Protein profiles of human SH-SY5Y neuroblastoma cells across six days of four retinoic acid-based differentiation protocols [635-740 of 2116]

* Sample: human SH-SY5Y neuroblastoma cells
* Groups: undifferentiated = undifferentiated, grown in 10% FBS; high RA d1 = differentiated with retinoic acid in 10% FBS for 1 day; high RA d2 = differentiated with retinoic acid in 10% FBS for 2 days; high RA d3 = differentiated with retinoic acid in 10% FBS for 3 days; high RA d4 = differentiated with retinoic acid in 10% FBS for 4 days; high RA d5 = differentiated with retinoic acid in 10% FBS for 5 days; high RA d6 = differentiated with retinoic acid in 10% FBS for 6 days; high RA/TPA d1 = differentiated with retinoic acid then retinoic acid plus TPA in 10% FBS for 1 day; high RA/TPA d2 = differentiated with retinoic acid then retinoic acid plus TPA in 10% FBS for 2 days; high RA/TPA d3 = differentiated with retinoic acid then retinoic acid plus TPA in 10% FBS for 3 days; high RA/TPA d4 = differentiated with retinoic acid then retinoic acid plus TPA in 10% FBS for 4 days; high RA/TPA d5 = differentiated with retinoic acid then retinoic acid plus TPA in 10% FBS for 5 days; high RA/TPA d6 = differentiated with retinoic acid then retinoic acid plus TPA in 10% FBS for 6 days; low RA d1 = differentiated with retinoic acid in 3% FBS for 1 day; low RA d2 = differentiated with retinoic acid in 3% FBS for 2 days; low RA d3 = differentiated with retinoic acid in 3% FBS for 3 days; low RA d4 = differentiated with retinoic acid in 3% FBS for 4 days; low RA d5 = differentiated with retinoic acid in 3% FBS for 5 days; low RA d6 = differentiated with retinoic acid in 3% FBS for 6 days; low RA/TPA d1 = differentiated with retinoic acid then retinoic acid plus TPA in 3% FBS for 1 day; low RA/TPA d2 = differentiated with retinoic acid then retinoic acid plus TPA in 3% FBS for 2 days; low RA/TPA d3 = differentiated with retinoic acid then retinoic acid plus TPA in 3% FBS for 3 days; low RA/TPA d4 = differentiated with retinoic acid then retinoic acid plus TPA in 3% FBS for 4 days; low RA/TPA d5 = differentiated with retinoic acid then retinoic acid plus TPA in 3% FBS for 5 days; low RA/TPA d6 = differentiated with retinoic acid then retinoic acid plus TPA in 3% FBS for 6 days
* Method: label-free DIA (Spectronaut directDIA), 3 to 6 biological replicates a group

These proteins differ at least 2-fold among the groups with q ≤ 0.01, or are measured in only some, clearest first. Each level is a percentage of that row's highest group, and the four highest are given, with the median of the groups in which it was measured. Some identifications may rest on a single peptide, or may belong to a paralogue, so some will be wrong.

Gene	Protein	Levels
NCAPG2	Condensin-2 complex subunit G2	high RA d1 (100), low RA d6 (92), high RA/TPA d1 (88), low RA d4 (81), median of 25 (63)
RPS8	Small ribosomal subunit protein eS8	undifferentiated (100), low RA/TPA d1 (82), high RA/TPA d1 (81), low RA/TPA d2 (77), median of 25 (68)
ZFYVE16	Zinc finger FYVE domain-containing protein 16	low RA d5 (100), low RA/TPA d1 (91), high RA d1 (85), high RA/TPA d4 (82), median of 25 (64)
OSBPL8	Oxysterol-binding protein-related protein 8	high RA d3 (100), high RA d6 (95), high RA/TPA d2 (62), low RA d3 (58), median of 25 (38)
FCGRT	IgG receptor FcRn large subunit p51	high RA/TPA d6 (100), high RA d6 (86), high RA/TPA d5 (83), high RA d5 (74), median of 25 (28)
SLC12A4	Solute carrier family 12 member 4	high RA/TPA d6 (100), high RA d5 (95), high RA d6 (91), low RA d6 (91), median of 25 (67)
ARPC1B	Actin-related protein 2/3 complex subunit 1B	high RA/TPA d6 (100), low RA/TPA d6 (92), low RA/TPA d5 (86), high RA/TPA d5 (77), median of 25 (66)
BID	BH3-interacting domain death agonist	undifferentiated (100), low RA/TPA d1 (95), low RA d1 (93), high RA/TPA d1 (91), median of 25 (71)
NDC80	Kinetochore protein NDC80 homolog	high RA d1 (100), undifferentiated (93), low RA d6 (81), high RA/TPA d1 (81), median of 25 (66)
TFAP2B	Transcription factor AP-2-beta	undifferentiated (100), high RA d5 (97), high RA d6 (78), low RA d6 (77), median of 25 (51)
MTHFR	Methylenetetrahydrofolate reductase (NADPH)	low RA/TPA d2 (100), low RA d1 (95), high RA/TPA d1 (84), low RA/TPA d1 (81), median of 25 (63)
GNG7	Guanine nucleotide-binding protein G(I)/G(S)/G(O) subunit gamma-7	high RA/TPA d6 (100), high RA d3 (80), high RA d6 (74), low RA/TPA d6 (64), median of 25 (46)
GFPT1	Glutamine--fructose-6-phosphate aminotransferase [isomerizing] 1	high RA/TPA d4 (100), low RA/TPA d4 (88), high RA/TPA d5 (88), low RA/TPA d5 (82), median of 25 (65)
CHORDC1	Cysteine and histidine-rich domain-containing protein 1	low RA/TPA d4 (100), high RA/TPA d4 (99), low RA d4 (89), high RA d4 (88), median of 25 (66)
CDS2	Phosphatidate cytidylyltransferase 2	high RA d3 (100), high RA d6 (55), high RA/TPA d6 (49), low RA d6 (38), median of 25 (23)
DDX47	Probable ATP-dependent RNA helicase DDX47	undifferentiated (100), low RA d1 (95), high RA d3 (93), high RA d5 (86), median of 25 (59)
NAGLU	Alpha-N-acetylglucosaminidase	high RA/TPA d6 (100), low RA/TPA d6 (82), high RA d6 (78), low RA d6 (65), median of 25 (48)
GBA1	Lysosomal acid glucosylceramidase	high RA d6 (100), low RA/TPA d6 (90), low RA/TPA d5 (89), low RA d6 (88), median of 25 (67)
RHOT1	Mitochondrial Rho GTPase 1	high RA d6 (100), high RA d3 (97), high RA/TPA d5 (81), high RA d5 (79), median of 25 (61)
RBM19	Probable RNA-binding protein 19	high RA d5 (100), high RA/TPA d6 (85), high RA d6 (77), undifferentiated (72), median of 25 (52)
ITGAV	Integrin alpha-V	high RA d6 (100), low RA d6 (86), high RA/TPA d6 (85), high RA d3 (83), median of 25 (61)
H1-10	Histone H1.10	high RA d3 (100), high RA/TPA d6 (82), low RA/TPA d3 (78), high RA d4 (74), median of 25 (65)
SLC25A40	Mitochondrial glutathione transporter SLC25A40	high RA d6 (100), high RA d3 (99), high RA/TPA d6 (94), low RA d2 (91), median of 25 (72)
PFAS	Phosphoribosylformylglycinamidine synthase	undifferentiated (100), high RA d1 (82), low RA/TPA d1 (78), high RA d2 (78), median of 25 (67)
LUC7L	Putative RNA-binding protein Luc7-like 1	undifferentiated (100), high RA d1 (86), low RA d1 (84), high RA d3 (80), median of 25 (70)
UBR7	Putative E3 ubiquitin-protein ligase UBR7	undifferentiated (100), high RA d1 (95), low RA/TPA d4 (84), high RA/TPA d4 (84), median of 25 (75)
EIF5	Eukaryotic translation initiation factor 5	high RA/TPA d4 (100), low RA/TPA d4 (84), high RA d4 (79), undifferentiated (76), median of 25 (68)
ABCB6	ATP-binding cassette sub-family B member 6	high RA d6 (100), high RA d3 (85), low RA d6 (73), high RA/TPA d5 (72), median of 25 (61)
GALC	Galactocerebrosidase	high RA d6 (100), high RA/TPA d6 (86), low RA d5 (84), high RA/TPA d3 (81), median of 25 (70)
TAPBP	Tapasin	high RA/TPA d2 (100), high RA/TPA d6 (99), high RA d3 (94), low RA d2 (90), median of 25 (71)
CYBC1	Cytochrome b-245 chaperone 1	high RA/TPA d6 (100), high RA d3 (92), high RA/TPA d5 (85), low RA/TPA d6 (85), median of 25 (69)
HYOU1	Hypoxia up-regulated protein 1	high RA/TPA d6 (100), high RA/TPA d5 (98), low RA/TPA d5 (95), low RA/TPA d6 (91), median of 25 (63)
B4GALT7	Beta-1,4-galactosyltransferase 7	high RA d6 (100), high RA d5 (87), low RA d6 (57), high RA d2 (57), median of 25 (37)
SH3BP1	SH3 domain-binding protein 1	low RA/TPA d2 (100), low RA d4 (81), low RA/TPA d5 (73), high RA/TPA d3 (63), median of 14 (37)
MAZ	Myc-associated zinc finger protein	high RA d3 (100), high RA d5 (44), high RA d2 (40), high RA d6 (38), median of 13 (21)
AASDHPPT	L-aminoadipate-semialdehyde dehydrogenase-phosphopantetheinyl transferase	undifferentiated (100), high RA/TPA d1 (85), low RA/TPA d1 (80), high RA d1 (78), median of 25 (67)
TGIF2LX	Homeobox protein TGIF2LX	high RA/TPA d6 (100), high RA/TPA d5 (94), low RA/TPA d6 (87), low RA/TPA d5 (87), median of 25 (65)
DDAH2	Putative hydrolase DDAH2	low RA/TPA d6 (100), low RA d4 (94), low RA/TPA d5 (88), low RA d5 (88), median of 25 (65)
SELENOM	Selenoprotein M	high RA d5 (100), high RA d6 (87), high RA d3 (84), high RA/TPA d5 (81), median of 25 (48)
SMIM12	Small integral membrane protein 12	low RA/TPA d1 (100), high RA d4 (97), high RA d6 (89), low RA d4 (86), median of 25 (69)
OSTM1	Osteopetrosis-associated transmembrane protein 1	high RA d6 (100), low RA d5 (78), high RA d5 (75), high RA/TPA d6 (73), median of 25 (53)
TPM1	Tropomyosin 1 (Alpha), isoform CRA_m	high RA/TPA d1 (100), undifferentiated (98), high RA d4 (86), high RA d1 (86), median of 25 (62)
PES1	Pescadillo homolog	undifferentiated (100), high RA d1 (87), low RA d1 (80), high RA d5 (79), median of 25 (60)
TIMMDC1	Complex I assembly factor TIMMDC1, mitochondrial	high RA d6 (100), high RA d5 (98), low RA d1 (88), high RA d4 (86), median of 25 (67)
NSA2	Ribosome biogenesis protein NSA2 homolog	high RA d1 (100), low RA d1 (99), undifferentiated (96), high RA/TPA d4 (92), median of 25 (51)
SLC6A2	Sodium-dependent noradrenaline transporter	high RA d6 (100), high RA d1 (72), high RA/TPA d6 (69), high RA d3 (67), median of 25 (53)
PLXNA2	Plexin-A2	high RA d1 (100), low RA d1 (96), high RA d2 (90), low RA d2 (88), median of 25 (71)
KLHL42	Kelch-like protein 42	low RA d4 (100), high RA/TPA d1 (81), undifferentiated (72), high RA d4 (68), median of 25 (53)
SMC4	Structural maintenance of chromosomes protein 4	high RA d1 (100), undifferentiated (89), high RA d2 (87), high RA/TPA d1 (80), median of 25 (67)
BZW2	eIF5-mimic protein 1	undifferentiated (100), high RA d1 (87), high RA/TPA d4 (82), high RA/TPA d1 (82), median of 25 (70)
REC8	Meiotic recombination protein REC8 homolog	high RA d1 (100), low RA/TPA d1 (89), high RA/TPA d1 (89), low RA d1 (82), median of 25 (49)
ACYP1	Acylphosphatase-1	low RA/TPA d6 (100), high RA/TPA d6 (85), high RA/TPA d5 (85), low RA/TPA d3 (83), median of 25 (65)
ATP5ME	ATP synthase F(0) complex subunit e, mitochondrial	low RA/TPA d1 (100), high RA/TPA d1 (77), low RA d1 (71), high RA/TPA d2 (63), median of 25 (43)
PPM1G	Protein phosphatase 1G	undifferentiated (100), high RA d1 (85), high RA/TPA d1 (82), low RA d4 (80), median of 25 (74)
GAA	Lysosomal alpha-glucosidase	high RA/TPA d6 (100), high RA d6 (100), low RA/TPA d6 (91), low RA d5 (85), median of 25 (74)
CTPS1	CTP synthase 1	undifferentiated (100), high RA d1 (81), high RA/TPA d1 (81), high RA/TPA d4 (80), median of 25 (69)
GMNN	Geminin	high RA d1 (100), undifferentiated (69), low RA d4 (69), high RA/TPA d1 (65), median of 23 (48)
PRAF2	PRA1 family protein 2	high RA d3 (100), low RA d6 (97), high RA/TPA d6 (88), high RA d6 (79), median of 25 (37)
CPNE1	Copine-1	low RA/TPA d6 (100), low RA/TPA d3 (97), low RA/TPA d5 (92), high RA/TPA d5 (90), median of 25 (75)
TCF3	Transcription factor E2-alpha	undifferentiated (100), high RA/TPA d5 (73), low RA/TPA d6 (73), high RA/TPA d6 (71), median of 25 (62)
PLGRKT	Plasminogen receptor (KT)	high RA d6 (100), high RA d3 (85), low RA d6 (79), low RA d5 (56), median of 25 (32)
HSPA5	Endoplasmic reticulum chaperone BiP	high RA/TPA d6 (100), high RA/TPA d5 (99), low RA/TPA d5 (96), low RA/TPA d6 (95), median of 25 (64)
THOC2	THO complex subunit 2	high RA d6 (100), high RA d5 (97), high RA/TPA d6 (93), low RA d6 (89), median of 25 (52)
PHLDA3	Pleckstrin homology-like domain family A member 3	high RA d4 (100), high RA d5 (77), high RA d6 (73), high RA/TPA d4 (59), median of 15 (44)
CIAPIN1	Anamorsin	undifferentiated (100), low RA/TPA d1 (84), high RA d1 (83), low RA/TPA d2 (81), median of 25 (74)
NEFM	Neurofilament medium polypeptide	high RA d4 (100), high RA d5 (99), high RA d6 (90), high RA/TPA d4 (86), median of 25 (72)
HMGB2	High mobility group protein B2	high RA d3 (100), undifferentiated (99), high RA d2 (87), low RA d1 (86), median of 25 (70)
SGIP1	SH3-containing GRB2-like protein 3-interacting protein 1	low RA/TPA d6 (100), low RA/TPA d5 (97), low RA/TPA d4 (82), high RA/TPA d5 (69), median of 21 (41)
IKBIP	Inhibitor of nuclear factor kappa-B kinase-interacting protein	high RA/TPA d5 (100), high RA/TPA d6 (97), high RA d6 (77), low RA/TPA d5 (75), median of 25 (62)
THBS1	Thrombospondin-1	undifferentiated (100), high RA/TPA d1 (58), high RA d4 (50), high RA d1 (50), median of 18 (23)
FHL3	Four and a half LIM domains protein 3	low RA/TPA d4 (100), high RA/TPA d4 (99), high RA/TPA d5 (83), low RA/TPA d6 (78), median of 25 (55)
NQO1	NAD(P)H dehydrogenase [quinone] 1	high RA/TPA d4 (100), high RA/TPA d3 (93), high RA d4 (90), low RA/TPA d1 (87), median of 25 (69)
PLD3	5'-3' exonuclease PLD3	high RA d6 (100), high RA/TPA d6 (97), low RA d3 (96), high RA/TPA d5 (94), median of 25 (79)
LSS	Lanosterol synthase	low RA/TPA d6 (100), low RA d2 (99), low RA/TPA d3 (97), low RA d3 (97), median of 25 (74)
RPS24	Small ribosomal subunit protein eS24	undifferentiated (100), low RA d1 (85), low RA/TPA d2 (80), high RA/TPA d1 (77), median of 25 (56)
CYB5R1	NADH-cytochrome b5 reductase 1	high RA d3 (100), low RA d6 (95), high RA d6 (93), high RA/TPA d6 (79), median of 25 (40)
SLC39A14	Metal cation symporter ZIP14	high RA d1 (100), undifferentiated (81), low RA/TPA d1 (78), high RA/TPA d1 (71), median of 22 (34)
APOL2	Apolipoprotein L2	high RA d6 (100), high RA d5 (95), high RA d4 (90), high RA/TPA d6 (76), median of 25 (54)
PRIM1	DNA primase small subunit	high RA d1 (100), high RA/TPA d1 (94), low RA d5 (87), low RA/TPA d2 (76), median of 25 (57)
AKAP8L	A-kinase anchor protein 8-like	high RA/TPA d6 (100), high RA/TPA d5 (82), high RA d4 (78), low RA/TPA d6 (77), median of 25 (64)
SMIM1	Small integral membrane protein 1	high RA/TPA d6 (100), high RA d6 (99), high RA d5 (95), low RA d5 (90), median of 25 (62)
ANXA6	Annexin A6	low RA d3 (100), high RA d3 (90), low RA d4 (85), high RA/TPA d3 (82), median of 25 (69)
MTCL3	Microtubule cross-linking factor 3	low RA d6 (100), high RA/TPA d6 (97), high RA/TPA d5 (84), high RA d6 (84), median of 25 (68)
SH3BP4	SH3 domain-binding protein 4	high RA d6 (100), high RA d5 (94), low RA d6 (91), high RA d4 (84), median of 25 (55)
RFT1	Man(5)GlcNAc(2)-PP-dolichol translocation protein RFT1	high RA d3 (100), low RA d1 (68), undifferentiated (53), high RA/TPA d6 (43), median of 25 (28)
FAM107B	Protein FAM107B	undifferentiated (100), high RA d1 (85), low RA/TPA d6 (69), low RA/TPA d2 (63), median of 25 (54)
RPL35	Large ribosomal subunit protein uL29	undifferentiated (100), low RA/TPA d1 (80), high RA/TPA d1 (79), low RA d1 (73), median of 25 (60)
CPNE2	Copine-2	high RA d6 (100), high RA/TPA d6 (90), low RA d6 (88), low RA/TPA d5 (79), median of 25 (56)
TCF4	Transcription factor 4	high RA/TPA d5 (100), low RA/TPA d4 (98), low RA/TPA d6 (94), high RA/TPA d4 (94), median of 25 (66)
FMNL2	Formin-like protein 2	high RA/TPA d5 (100), high RA/TPA d6 (85), high RA d6 (75), high RA/TPA d4 (71), median of 25 (52)
NDUFA12	NADH dehydrogenase [ubiquinone] 1 alpha subcomplex subunit 12	high RA d6 (100), high RA d4 (87), low RA/TPA d5 (79), low RA/TPA d6 (77), median of 25 (63)
APOO	MICOS complex subunit MIC26	high RA d6 (100), low RA d2 (85), low RA d3 (81), high RA d3 (81), median of 25 (65)
SRSF6	Serine/arginine-rich splicing factor 6	undifferentiated (100), low RA d1 (99), high RA/TPA d1 (98), high RA d1 (93), median of 25 (65)
FLOT2	Flotillin-2	high RA d6 (100), high RA d3 (82), high RA/TPA d6 (78), low RA d5 (76), median of 25 (52)
ARHGAP11A-SCG5	Neuroendocrine protein 7B2	low RA d6 (100), low RA/TPA d5 (80), low RA d5 (76), low RA d4 (68), median of 23 (46)
ITGB1	Integrin beta-1	high RA d6 (100), high RA/TPA d6 (96), low RA d6 (80), high RA/TPA d5 (78), median of 25 (56)
MCM3	DNA replication licensing factor MCM3	high RA d1 (100), undifferentiated (92), low RA d5 (85), low RA d6 (85), median of 25 (71)
POFUT2	GDP-fucose protein O-fucosyltransferase 2	high RA d6 (100), low RA/TPA d6 (89), high RA/TPA d6 (87), low RA d3 (86), median of 25 (65)
H4C1	Histone H4	low RA d1 (100), high RA/TPA d1 (95), low RA/TPA d1 (95), low RA/TPA d2 (81), median of 25 (65)
ENDOG	Endonuclease G, mitochondrial	high RA d6 (100), low RA d5 (86), low RA d6 (82), high RA/TPA d2 (80), median of 25 (60)
HSDL1	Inactive hydroxysteroid dehydrogenase-like protein 1	high RA d3 (100), high RA d6 (94), low RA d6 (93), low RA d2 (87), median of 25 (69)
NCAPG	Condensin complex subunit 3	high RA d1 (100), undifferentiated (96), high RA/TPA d1 (92), low RA d1 (92), median of 25 (70)
RSRC1	Serine/Arginine-related protein 53	high RA/TPA d1 (100), low RA/TPA d1 (97), low RA d4 (86), low RA/TPA d3 (85), median of 25 (65)
PLCH1	1-phosphatidylinositol 4,5-bisphosphate phosphodiesterase eta-1	high RA/TPA d5 (100), high RA/TPA d6 (100), low RA/TPA d5 (96), low RA/TPA d4 (78), median of 25 (54)
DNAJB11	DnaJ homolog subfamily B member 11	high RA/TPA d6 (100), high RA/TPA d5 (91), high RA d6 (91), low RA/TPA d6 (88), median of 25 (66)
RBX1	E3 ubiquitin-protein ligase RBX1	high RA/TPA d5 (100), low RA d6 (98), high RA/TPA d4 (90), high RA/TPA d6 (77), median of 25 (51)